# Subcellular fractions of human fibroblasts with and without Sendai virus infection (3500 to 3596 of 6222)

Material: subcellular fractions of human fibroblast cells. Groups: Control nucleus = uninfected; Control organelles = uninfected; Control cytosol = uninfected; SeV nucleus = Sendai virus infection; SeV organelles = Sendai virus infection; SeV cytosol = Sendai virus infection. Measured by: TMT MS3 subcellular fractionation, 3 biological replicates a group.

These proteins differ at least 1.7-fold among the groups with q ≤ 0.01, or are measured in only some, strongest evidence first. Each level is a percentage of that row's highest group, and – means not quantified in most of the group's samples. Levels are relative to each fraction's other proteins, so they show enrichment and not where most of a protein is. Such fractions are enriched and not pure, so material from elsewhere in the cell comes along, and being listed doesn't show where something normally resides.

Rho guanine nucleotide exchange factor 17 (ARHGEF17) [Q96PE2]: Control nucleus = 32, Control organelles = 40, Control cytosol = 100, SeV nucleus = 35, SeV organelles = 49, SeV cytosol = 89; TBC1 domain family member 1 (TBC1D1) [Q86TI0]: Control nucleus = 17, Control organelles = 35, Control cytosol = 100, SeV nucleus = 20, SeV organelles = 32, SeV cytosol = 100; Vacuolar protein sorting-associated protein 29 (VPS29) [Q9UBQ0]: Control nucleus = 33, Control organelles = 71, Control cytosol = 96, SeV nucleus = 31, SeV organelles = 71, SeV cytosol = 100; Exocyst complex component 4 (EXOC4) [Q96A65]: Control nucleus = 62, Control organelles = 97, Control cytosol = 30, SeV nucleus = 64, SeV organelles = 100, SeV cytosol = 30; Brain acid soluble protein 1 (BASP1) [P80723]: Control nucleus = 32, Control organelles = 100, Control cytosol = 37, SeV nucleus = 28, SeV organelles = 98, SeV cytosol = 36; U3 small nucleolar ribonucleoprotein protein IMP4 (IMP4) [Q96G21]: Control nucleus = 86, Control organelles = 26, Control cytosol = 29, SeV nucleus = 100, SeV organelles = 23, SeV cytosol = 27; Protein AAR2 homolog (AAR2) [Q9Y312]: Control nucleus = 41, Control organelles = 31, Control cytosol = 89, SeV nucleus = 39, SeV organelles = 32, SeV cytosol = 100; Chromodomain-helicase-DNA-binding protein 1-like (CHD1L) [Q86WJ1]: Control nucleus = 100, Control organelles = 33, Control cytosol = 28, SeV nucleus = 87, SeV organelles = 26, SeV cytosol = 27; EKC/KEOPS complex subunit TPRKB (TPRKB) [Q9Y3C4]: Control nucleus = 35, Control organelles = 20, Control cytosol = 73, SeV nucleus = 33, SeV organelles = 20, SeV cytosol = 100; General transcription factor IIH subunit 4 (GTF2H4) [Q92759]: Control nucleus = 93, Control organelles = 27, Control cytosol = 27, SeV nucleus = 100, SeV organelles = 24, SeV cytosol = 26; Sphingosine kinase 1 (SPHK1) [Q9NYA1]: Control nucleus = 27, Control organelles = 40, Control cytosol = 88, SeV nucleus = 27, SeV organelles = 48, SeV cytosol = 100; Ribose-5-phosphate isomerase (RPIA) [P49247]: Control nucleus = 31, Control organelles = 38, Control cytosol = 95, SeV nucleus = 32, SeV organelles = 38, SeV cytosol = 100; Docking protein 1 (DOK1) [Q99704]: Control nucleus = 28, Control organelles = 39, Control cytosol = 86, SeV nucleus = 31, SeV organelles = 45, SeV cytosol = 100.
A-kinase anchor protein 17A (AKAP17A) [Q02040]: Control nucleus = 100, Control organelles = 32, Control cytosol = 25, SeV nucleus = 94, SeV organelles = 25, SeV cytosol = 25; Cohesin subunit SA-1 (STAG1) [Q8WVM7]: Control nucleus = 100, Control organelles = 26, Control cytosol = 20, SeV nucleus = 97, SeV organelles = 20, SeV cytosol = 20; Phosphoprotein associated with glycosphingolipid-enriched microdomains 1 (PAG1) [Q9NWQ8]: Control nucleus = 59, Control organelles = 97, Control cytosol = 28, SeV nucleus = 56, SeV organelles = 100, SeV cytosol = 28; Zinc finger protein 280C (ZNF280C) [Q8ND82]: Control nucleus = 92, Control organelles = 22, Control cytosol = 24, SeV nucleus = 100, SeV organelles = 23, SeV cytosol = 28; Breast cancer anti-estrogen resistance protein 1 (BCAR1) [P56945]: Control nucleus = 28, Control organelles = 40, Control cytosol = 100, SeV nucleus = 31, SeV organelles = 36, SeV cytosol = 95; MARCKS-related protein (MARCKSL1) [P49006]: Control nucleus = 19, Control organelles = 55, Control cytosol = 77, SeV nucleus = 22, SeV organelles = 52, SeV cytosol = 100; Breast cancer metastasis-suppressor 1-like protein (BRMS1L) [Q5PSV4]: Control nucleus = 100, Control organelles = 21, Control cytosol = 20, SeV nucleus = 94, SeV organelles = 16, SeV cytosol = 18; Rho GTPase-activating protein 7 (DLC1) [Q96QB1]: Control nucleus = 30, Control organelles = 58, Control cytosol = 100, SeV nucleus = 28, SeV organelles = 49, SeV cytosol = 91; Heterogeneous nuclear ribonucleoprotein H2 (HNRNPH2) [P55795]: Control nucleus = 98, Control organelles = 28, Control cytosol = 33, SeV nucleus = 100, SeV organelles = 27, SeV cytosol = 26; Beta-1,4-galactosyltransferase 1 (B4GALT1) [P15291]: Control nucleus = 35, Control organelles = 100, Control cytosol = 25, SeV nucleus = 39, SeV organelles = 96, SeV cytosol = 25; Dedicator of cytokinesis protein 11 (DOCK11) [Q5JSL3]: Control nucleus = 52, Control organelles = 99, Control cytosol = 32, SeV nucleus = 54, SeV organelles = 100, SeV cytosol = 30; DENN domain-containing protein 5B (DENND5B) [Q6ZUT9]: Control nucleus = 27, Control organelles = 51, Control cytosol = 91, SeV nucleus = 26, SeV organelles = 58, SeV cytosol = 100; Probable E3 ubiquitin-protein ligase IRF2BPL (IRF2BPL) [Q9H1B7]: Control nucleus = 99, Control organelles = 29, Control cytosol = 50, SeV nucleus = 100, SeV organelles = 30, SeV cytosol = 47.
StAR-related lipid transfer protein 3 (STARD3) [Q14849]: Control nucleus = 40, Control organelles = 100, Control cytosol = 27, SeV nucleus = 36, SeV organelles = 96, SeV cytosol = 27; Baculoviral IAP repeat-containing protein 5 (BIRC5) [O15392]: Control nucleus = 86, Control organelles = 33, Control cytosol = 23, SeV nucleus = 100, SeV organelles = 23, SeV cytosol = 23; DnaJ homolog subfamily C member 21 (DNAJC21) [Q5F1R6]: Control nucleus = 20, Control organelles = 51, Control cytosol = 100, SeV nucleus = 21, SeV organelles = 43, SeV cytosol = 92; Valine--tRNA ligase (VARS1) [P26640]: Control nucleus = 34, Control organelles = 38, Control cytosol = 100, SeV nucleus = 37, SeV organelles = 39, SeV cytosol = 100; Mediator of RNA polymerase II transcription subunit 14 (MED14) [O60244]: Control nucleus = 84, Control organelles = 30, Control cytosol = 26, SeV nucleus = 100, SeV organelles = 22, SeV cytosol = 25; Zinc finger protein 106 (ZNF106) [Q9H2Y7]: Control nucleus = 96, Control organelles = 34, Control cytosol = 32, SeV nucleus = 100, SeV organelles = 30, SeV cytosol = 27; Diablo IAP-binding mitochondrial protein (DIABLO) [Q9NR28]: Control nucleus = 92, Control organelles = 95, Control cytosol = 34, SeV nucleus = 81, SeV organelles = 100, SeV cytosol = 32; Protein DOP1B (DOP1B) [Q9Y3R5]: Control nucleus = 29, Control organelles = 46, Control cytosol = 93, SeV nucleus = 28, SeV organelles = 50, SeV cytosol = 100; Type II inositol 1,4,5-trisphosphate 5-phosphatase (INPP5B) [P32019]: Control nucleus = 26, Control organelles = 77, Control cytosol = 90, SeV nucleus = 23, SeV organelles = 66, SeV cytosol = 100; U1 small nuclear ribonucleoprotein A (SNRPA) [P09012]: Control nucleus = 100, Control organelles = 29, Control cytosol = 28, SeV nucleus = 91, SeV organelles = 21, SeV cytosol = 26; Multidrug resistance-associated protein 1 (ABCC1) [P33527]: Control nucleus = 74, Control organelles = 100, Control cytosol = 30, SeV nucleus = 77, SeV organelles = 95, SeV cytosol = 28; Translocation protein SEC63 homolog (SEC63) [Q9UGP8]: Control nucleus = 95, Control organelles = 100, Control cytosol = 31, SeV nucleus = 97, SeV organelles = 99, SeV cytosol = 30; Unconventional myosin-VI (MYO6) [Q9UM54]: Control nucleus = 37, Control organelles = 49, Control cytosol = 96, SeV nucleus = 39, SeV organelles = 55, SeV cytosol = 100.
RecQ-mediated genome instability protein 1 (RMI1) [Q9H9A7]: Control nucleus = 90, Control organelles = 28, Control cytosol = 76, SeV nucleus = 100, SeV organelles = 26, SeV cytosol = 67; Ubiquitin conjugation factor E4 B (UBE4B) [O95155]: Control nucleus = 32, Control organelles = 29, Control cytosol = 100, SeV nucleus = 30, SeV organelles = 33, SeV cytosol = 100; General transcription factor IIF subunit 1 (GTF2F1) [P35269]: Control nucleus = 71, Control organelles = 27, Control cytosol = 89, SeV nucleus = 70, SeV organelles = 31, SeV cytosol = 100; Large ribosomal subunit protein bL32m (MRPL32) [Q9BYC8]: Control nucleus = 91, Control organelles = 100, Control cytosol = 27, SeV nucleus = 82, SeV organelles = 85, SeV cytosol = 24; U2 snRNP-associated SURP motif-containing protein (U2SURP) [O15042]: Control nucleus = 86, Control organelles = 22, Control cytosol = 34, SeV nucleus = 100, SeV organelles = 22, SeV cytosol = 29; Enhancer of polycomb homolog 1 (EPC1) [Q9H2F5]: Control nucleus = 78, Control organelles = 21, Control cytosol = 18, SeV nucleus = 100, SeV organelles = 17, SeV cytosol = 15; Serine/threonine-protein phosphatase 2A 56 kDa regulatory subunit epsilon isoform (PPP2R5E) [Q16537]: Control nucleus = 28, Control organelles = 40, Control cytosol = 100, SeV nucleus = 32, SeV organelles = 50, SeV cytosol = 97; Sacsin (SACS) [Q9NZJ4]: Control nucleus = 40, Control organelles = 100, Control cytosol = 34, SeV nucleus = 38, SeV organelles = 88, SeV cytosol = 30; Chromodomain-helicase-DNA-binding protein 1 (CHD1) [O14646]: Control nucleus = 100, Control organelles = 29, Control cytosol = 47, SeV nucleus = 91, SeV organelles = 28, SeV cytosol = 46; Cell migration-inducing and hyaluronan-binding protein (CEMIP) [Q8WUJ3]: Control nucleus = 41, Control organelles = 96, Control cytosol = 32, SeV nucleus = 39, SeV organelles = 100, SeV cytosol = 36; Microtubule-associated protein 1B (MAP1B) [P46821]: Control nucleus = 34, Control organelles = 86, Control cytosol = 100, SeV nucleus = 32, SeV organelles = 81, SeV cytosol = 97; DnaJ homolog subfamily C member 1 (DNAJC1) [Q96KC8]: Control nucleus = 83, Control organelles = 90, Control cytosol = 21, SeV nucleus = 79, SeV organelles = 100, SeV cytosol = 22; Synaptosomal-associated protein 23 (SNAP23) [O00161]: Control nucleus = 52, Control organelles = 100, Control cytosol = 30, SeV nucleus = 48, SeV organelles = 97, SeV cytosol = 31.
Integrin-linked kinase-associated serine/threonine phosphatase 2C (ILKAP) [Q9H0C8]: Control nucleus = 100, Control organelles = 27, Control cytosol = 41, SeV nucleus = 100, SeV organelles = 25, SeV cytosol = 42; 2-(3-amino-3-carboxypropyl)histidine synthase subunit 2 (DPH2) [Q9BQC3]: Control nucleus = 25, Control organelles = 37, Control cytosol = 100, SeV nucleus = 25, SeV organelles = 37, SeV cytosol = 95; Pre-rRNA-processing protein TSR1 homolog (TSR1) [Q2NL82]: Control nucleus = 100, Control organelles = 31, Control cytosol = 62, SeV nucleus = 98, SeV organelles = 25, SeV cytosol = 67; Protein mono-ADP-ribosyltransferase PARP14 (PARP14) [Q460N5]: Control nucleus = 30, Control organelles = 42, Control cytosol = 32, SeV nucleus = 54, SeV organelles = 100, SeV cytosol = 39; Coiled-coil domain-containing protein 12 (CCDC12) [Q8WUD4]: Control nucleus = 100, Control organelles = 25, Control cytosol = 46, SeV nucleus = 92, SeV organelles = 21, SeV cytosol = 46; Ankyrin repeat domain-containing protein 11 (ANKRD11) [Q6UB99]: Control nucleus = 100, Control organelles = 25, Control cytosol = 30, SeV nucleus = 92, SeV organelles = 23, SeV cytosol = 26; TELO2-interacting protein 2 (TTI2) [Q6NXR4]: Control nucleus = 28, Control organelles = 64, Control cytosol = 100, SeV nucleus = 29, SeV organelles = 55, SeV cytosol = 99; Uncharacterized protein KIAA0930 (KIAA0930) [Q6ICG6]: Control nucleus = 25, Control organelles = 53, Control cytosol = 100, SeV nucleus = 24, SeV organelles = 52, SeV cytosol = 88; Kelch-like ECH-associated protein 1 (KEAP1) [Q14145]: Control nucleus = 26, Control organelles = 53, Control cytosol = 100, SeV nucleus = 24, SeV organelles = 46, SeV cytosol = 90; Serine/threonine-protein kinase TAO3 (TAOK3) [Q9H2K8]: Control nucleus = 52, Control organelles = 98, Control cytosol = 37, SeV nucleus = 49, SeV organelles = 100, SeV cytosol = 36; Conserved oligomeric Golgi complex subunit 6 (COG6) [Q9Y2V7]: Control nucleus = 21, Control organelles = 30, Control cytosol = 55, SeV nucleus = 29, SeV organelles = 59, SeV cytosol = 100; Stress-70 protein, mitochondrial (HSPA9) [P38646]: Control nucleus = 82, Control organelles = 100, Control cytosol = 36, SeV nucleus = 75, SeV organelles = 94, SeV cytosol = 34; WD repeat-containing protein 36 (WDR36) [Q8NI36]: Control nucleus = 100, Control organelles = 30, Control cytosol = 28, SeV nucleus = 90, SeV organelles = 22, SeV cytosol = 19.
Bridging integrator 3 (BIN3) [Q9NQY0]: Control nucleus = 25, Control organelles = 57, Control cytosol = 100, SeV nucleus = 26, SeV organelles = 59, SeV cytosol = 96; Trafficking protein particle complex subunit 11 (TRAPPC11) [Q7Z392]: Control nucleus = 30, Control organelles = 100, Control cytosol = 86, SeV nucleus = 28, SeV organelles = 79, SeV cytosol = 95; Alpha-taxilin (TXLNA) [P40222]: Control nucleus = 43, Control organelles = 98, Control cytosol = 33, SeV nucleus = 41, SeV organelles = 100, SeV cytosol = 32; Cleavage and polyadenylation specificity factor subunit 4 (CPSF4) [O95639]: Control nucleus = 100, Control organelles = 28, Control cytosol = 31, SeV nucleus = 82, SeV organelles = 24, SeV cytosol = 30; DNA ligase 4 (LIG4) [P49917]: Control nucleus = 97, Control organelles = 32, Control cytosol = 73, SeV nucleus = 100, SeV organelles = 31, SeV cytosol = 75; Calcium-binding protein 39 (CAB39) [Q9Y376]: Control nucleus = 27, Control organelles = 49, Control cytosol = 94, SeV nucleus = 29, SeV organelles = 51, SeV cytosol = 100; Microtubule cross-linking factor 2 (MTCL2) [O94964]: Control nucleus = 31, Control organelles = 65, Control cytosol = 100, SeV nucleus = 32, SeV organelles = 66, SeV cytosol = 96; AP-3 complex subunit mu-1 (AP3M1) [Q9Y2T2]: Control nucleus = 23, Control organelles = 50, Control cytosol = 100, SeV nucleus = 24, SeV organelles = 58, SeV cytosol = 97; Large ribosomal subunit protein uL2m (MRPL2) [Q5T653]: Control nucleus = 77, Control organelles = 100, Control cytosol = 29, SeV nucleus = 76, SeV organelles = 86, SeV cytosol = 27; E3 ubiquitin-protein ligase MARCHF6 (MARCHF6) [O60337]: Control nucleus = 100, Control organelles = 85, Control cytosol = 22, SeV nucleus = 91, SeV organelles = 93, SeV cytosol = 19; Trafficking protein particle complex subunit 2-like protein (TRAPPC2L) [Q9UL33]: Control nucleus = 31, Control organelles = 90, Control cytosol = 100, SeV nucleus = 29, SeV organelles = 85, SeV cytosol = 96; Beta/gamma crystallin domain-containing protein 1 (CRYBG1) [Q9Y4K1]: Control nucleus = 35, Control organelles = 49, Control cytosol = 100, SeV nucleus = 32, SeV organelles = 46, SeV cytosol = 96; NBAS subunit of NRZ tethering complex (NBAS) [A2RRP1]: Control nucleus = 66, Control organelles = 100, Control cytosol = 30, SeV nucleus = 66, SeV organelles = 95, SeV cytosol = 29.
tRNA (guanine(27)-N(2))-dimethyltransferase (TRMT1L) [Q7Z2T5]: Control nucleus = 100, Control organelles = 32, Control cytosol = 34, SeV nucleus = 93, SeV organelles = 29, SeV cytosol = 35; 2'-5'-oligoadenylate synthase 3 (OAS3) [Q9Y6K5]: Control nucleus = 37, Control organelles = 79, Control cytosol = 30, SeV nucleus = 47, SeV organelles = 100, SeV cytosol = 41; Glycerol-3-phosphate dehydrogenase 1-like protein (GPD1L) [Q8N335]: Control nucleus = 29, Control organelles = 31, Control cytosol = 100, SeV nucleus = 29, SeV organelles = 34, SeV cytosol = 96; Glutaredoxin-related protein 5, mitochondrial (GLRX5) [Q86SX6]: Control nucleus = 66, Control organelles = 100, Control cytosol = 22, SeV nucleus = 65, SeV organelles = 78, SeV cytosol = 22; Transmembrane protein 41B (TMEM41B) [Q5BJD5]: Control nucleus = 84, Control organelles = 100, Control cytosol = 16, SeV nucleus = 100, SeV organelles = 94, SeV cytosol = 15; Glucocorticoid modulatory element-binding protein 1 (GMEB1) [Q9Y692]: Control nucleus = 99, Control organelles = 31, Control cytosol = 20, SeV nucleus = 100, SeV organelles = 22, SeV cytosol = 22; RING-type E3 ubiquitin-protein ligase PPIL2 (PPIL2) [Q13356]: Control nucleus = 100, Control organelles = 32, Control cytosol = 19, SeV nucleus = 96, SeV organelles = 22, SeV cytosol = 18; MAP kinase-interacting serine/threonine-protein kinase 1 (MKNK1) [Q9BUB5]: Control nucleus = 22, Control organelles = 37, Control cytosol = 94, SeV nucleus = 20, SeV organelles = 32, SeV cytosol = 100; DnaJ homolog subfamily B member 1 (DNAJB1) [P25685]: Control nucleus = 33, Control organelles = 42, Control cytosol = 97, SeV nucleus = 31, SeV organelles = 45, SeV cytosol = 100; WD repeat and FYVE domain-containing protein 1 (WDFY1) [Q8IWB7]: Control nucleus = 37, Control organelles = 99, Control cytosol = 45, SeV nucleus = 33, SeV organelles = 100, SeV cytosol = 46; ADP-ribosylation factor-binding protein GGA2 (GGA2) [Q9UJY4]: Control nucleus = 28, Control organelles = 58, Control cytosol = 100, SeV nucleus = 25, SeV organelles = 52, SeV cytosol = 97; Ras-related protein R-Ras (RRAS) [P10301]: Control nucleus = 63, Control organelles = 92, Control cytosol = 24, SeV nucleus = 61, SeV organelles = 100, SeV cytosol = 22; DnaJ homolog subfamily A member 1 (DNAJA1) [P31689]: Control nucleus = 35, Control organelles = 53, Control cytosol = 97, SeV nucleus = 39, SeV organelles = 69, SeV cytosol = 100.
C-1-tetrahydrofolate synthase, cytoplasmic (MTHFD1) [P11586]: Control nucleus = 31, Control organelles = 100, Control cytosol = 56, SeV nucleus = 31, SeV organelles = 94, SeV cytosol = 55; Discoidin, CUB and LCCL domain-containing protein 1 (DCBLD1) [Q8N8Z6]: Control nucleus = 72, Control organelles = 100, Control cytosol = 24, SeV nucleus = 64, SeV organelles = 90, SeV cytosol = 23; Fibrillin-1 (FBN1) [P35555]: Control nucleus = 73, Control organelles = 100, Control cytosol = 32, SeV nucleus = 68, SeV organelles = 96, SeV cytosol = 35; Amyloid beta precursor protein binding family B member 1 (APBB1) [O00213]: Control nucleus = 24, Control organelles = 32, Control cytosol = 95, SeV nucleus = 22, SeV organelles = 30, SeV cytosol = 100; M-phase inducer phosphatase 3 (CDC25C) [P30307]: Control nucleus = 22, Control organelles = 32, Control cytosol = 100, SeV nucleus = 22, SeV organelles = 31, SeV cytosol = 93; NADH dehydrogenase [ubiquinone] 1 alpha subcomplex assembly factor 2 (NDUFAF2) [Q8N183]: Control nucleus = 100, Control organelles = 94, Control cytosol = 26, SeV nucleus = 92, SeV organelles = 87, SeV cytosol = 26.